# Positive-mode metabolite time course in Saccharomyces cerevisiae sam1 sam2 double mutants after S-adenosylmethionine withdrawal

Budding yeast makes S-adenosylmethionine (SAM) with two synthetases, encoded by SAM1 and SAM2. A strain lacking both can grow only when SAM is supplied in the medium. Here, double-mutant CEN.PK cells were grown with SAM, washed, and moved to synthetic defined medium without it, and polar metabolites were measured at 0, 2, 4, 6 and 15 h. SAM is the main cellular methyl donor and is also consumed by lipoyl synthase, which makes the lipoate cofactor that the pyruvate and alpha-ketoglutarate dehydrogenase complexes need.

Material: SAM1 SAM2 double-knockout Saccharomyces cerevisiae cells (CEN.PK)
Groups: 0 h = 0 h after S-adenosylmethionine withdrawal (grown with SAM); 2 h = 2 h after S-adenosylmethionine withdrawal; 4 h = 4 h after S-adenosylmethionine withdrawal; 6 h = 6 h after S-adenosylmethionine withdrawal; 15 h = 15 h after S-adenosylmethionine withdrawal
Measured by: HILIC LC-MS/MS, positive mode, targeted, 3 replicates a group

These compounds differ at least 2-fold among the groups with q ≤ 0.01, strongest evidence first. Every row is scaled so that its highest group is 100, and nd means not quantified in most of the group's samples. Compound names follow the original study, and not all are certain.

Methionine  0 h = <1, 2 h = 7, 4 h = 67, 6 h = 100, 15 h = 45
Methionine sulfoxide  0 h = <1, 2 h = 13, 4 h = 82, 6 h = 87, 15 h = 100
Dimethylglycine  0 h = 1, 2 h = <1, 4 h = 8, 6 h = 19, 15 h = 100
N-Acetylputrescine  0 h = 2, 2 h = 3, 4 h = 17, 6 h = 43, 15 h = 100
Homocysteine  0 h = 4, 2 h = 4, 4 h = 54, 6 h = 100, 15 h = 34
1-Methylnicotinamide  0 h = 100, 2 h = 7, 4 h = 26, 6 h = 35, 15 h = 27
Valine  0 h = 10, 2 h = 18, 4 h = 95, 6 h = 100, 15 h = 80
Ornithine  0 h = 11, 2 h = 18, 4 h = 70, 6 h = 100, 15 h = 92
Lysine  0 h = 10, 2 h = 12, 4 h = 68, 6 h = 98, 15 h = 100
Alanine  0 h = 8, 2 h = 15, 4 h = 85, 6 h = 100, 15 h = 97
Cytidine  0 h = 8, 2 h = 19, 4 h = 100, 6 h = 70, 15 h = 11
S-Methylcysteine  0 h = 11, 2 h = 18, 4 h = 88, 6 h = 100, 15 h = 87
Kynurenine  0 h = 9, 2 h = 13, 4 h = 83, 6 h = 100, 15 h = 89
Cystathionine  0 h = 100, 2 h = 8, 4 h = 11, 6 h = 14, 15 h = 9
Tyrosine  0 h = 10, 2 h = 20, 4 h = 90, 6 h = 100, 15 h = 83
Asparagine  0 h = 11, 2 h = 21, 4 h = 90, 6 h = 100, 15 h = 60
Aspartic acid  0 h = 14, 2 h = 23, 4 h = 87, 6 h = 100, 15 h = 37
N-Acetyllysine  0 h = 15, 2 h = 14, 4 h = 72, 6 h = 100, 15 h = 96
Proline  0 h = 15, 2 h = 11, 4 h = 100, 6 h = 89, 15 h = 60
Phenylalanine  0 h = 13, 2 h = 14, 4 h = 100, 6 h = 88, 15 h = 63
1-Methyladenosine  0 h = 16, 2 h = 16, 4 h = 61, 6 h = 100, 15 h = 99
N6-Acetyllysine  0 h = 16, 2 h = 16, 4 h = 80, 6 h = 97, 15 h = 100
Glutamic acid  0 h = 16, 2 h = 26, 4 h = 100, 6 h = 97, 15 h = 49
Pipecolic acid  0 h = 15, 2 h = 39, 4 h = 100, 6 h = 91, 15 h = 59
S-Adenosylhomocysteine  0 h = 100, 2 h = 17, 4 h = 46, 6 h = 53, 15 h = 16
Glutamine  0 h = 14, 2 h = 40, 4 h = 100, 6 h = 91, 15 h = 56
Threonine  0 h = 17, 2 h = 20, 4 h = 74, 6 h = 100, 15 h = 86
Leucine  0 h = 11, 2 h = 16, 4 h = 92, 6 h = 100, 15 h = 69
Sarcosine  0 h = 14, 2 h = 14, 4 h = 93, 6 h = 91, 15 h = 100
Guanosine  0 h = 66, 2 h = 19, 4 h = 100, 6 h = 89, 15 h = 23
N-Acetylornithine  0 h = 22, 2 h = 16, 4 h = 75, 6 h = 94, 15 h = 100
Ethanolamine  0 h = 9, 2 h = 8, 4 h = 26, 6 h = 30, 15 h = 100
ADMA  0 h = 21, 2 h = 13, 4 h = 52, 6 h = 52, 15 h = 100
Carbamoylaspartic acid  0 h = 16, 2 h = 19, 4 h = 100, 6 h = 89, 15 h = 21
Purine  0 h = 15, 2 h = 19, 4 h = 100, 6 h = 89, 15 h = 62
Tryptophan  0 h = 21, 2 h = 22, 4 h = 100, 6 h = 95, 15 h = 45
Adenine  0 h = 100, 2 h = 40, 4 h = 62, 6 h = 32, 15 h = 18
CMP  0 h = 23, 2 h = 34, 4 h = 73, 6 h = 100, 15 h = 80
Guanine  0 h = 59, 2 h = 20, 4 h = 100, 6 h = 86, 15 h = 32
7-Methylguanosine  0 h = 26, 2 h = 21, 4 h = 100, 6 h = 96, 15 h = 28
Indole  0 h = 20, 2 h = 23, 4 h = 100, 6 h = 89, 15 h = 41
S-Adenosylmethionine  0 h = 100, 2 h = 50, 4 h = 49, 6 h = 36, 15 h = 26
NADPH  0 h = 78, 2 h = 100, 4 h = 89, 6 h = 94, 15 h = 19
Citrulline  0 h = 24, 2 h = 31, 4 h = 100, 6 h = 82, 15 h = 29
Arginine  0 h = 26, 2 h = 37, 4 h = 100, 6 h = 92, 15 h = 74
N-Acetylglutamine  0 h = 26, 2 h = 36, 4 h = 97, 6 h = 100, 15 h = 57
5'-Methylthioadenosine  0 h = 100, 2 h = 46, 4 h = 61, 6 h = 68, 15 h = 23
Glycerophosphocholine  0 h = 100, 2 h = 88, 4 h = 55, 6 h = 31, 15 h = 18
Deoxyguanosine  0 h = 100, 2 h = 39, 4 h = 73, 6 h = 67, 15 h = 25
GABA  0 h = 29, 2 h = 22, 4 h = 81, 6 h = 77, 15 h = 100
UMP  0 h = 32, 2 h = 38, 4 h = 89, 6 h = 100, 15 h = 98
Glutathione  0 h = 100, 2 h = 32, 4 h = 44, 6 h = 57, 15 h = 28
Creatinine  0 h = 57, 2 h = 19, 4 h = 65, 6 h = 15, 15 h = 100
Choline  0 h = 100, 2 h = 17, 4 h = 57, 6 h = 32, 15 h = 50
Propionyl-CoA  0 h = 100, 2 h = 13, 4 h = 13, 6 h = 11, 15 h = 31
Nicotinamide  0 h = 22, 2 h = 37, 4 h = 63, 6 h = 100, 15 h = 45
Argininosuccinic acid  0 h = 26, 2 h = 32, 4 h = 100, 6 h = 99, 15 h = 62
Glutathione disulfide  0 h = 100, 2 h = 39, 4 h = 72, 6 h = 77, 15 h = 74
Dephospho-CoA  0 h = 45, 2 h = 55, 4 h = 100, 6 h = 85, 15 h = 36
Betaine  0 h = 100, 2 h = 26, 4 h = 65, 6 h = 28, 15 h = 63
Homoserine  0 h = 100, 2 h = 43, 4 h = 68, 6 h = 59, 15 h = 34

S-adenosylhomocysteine, cystathionine and 1-methylnicotinamide are highest while SAM is still supplied and fall quickly after withdrawal, whereas methionine and homocysteine, which can no longer be converted to SAM, build up by 4–6 h. Many amino acids, including valine, alanine, leucine, ornithine and arginine, rise several-fold by 4–6 h. Overall signal is lower at 2 h and higher at 4 and 6 h, so modest shifts between these time points should be read with care.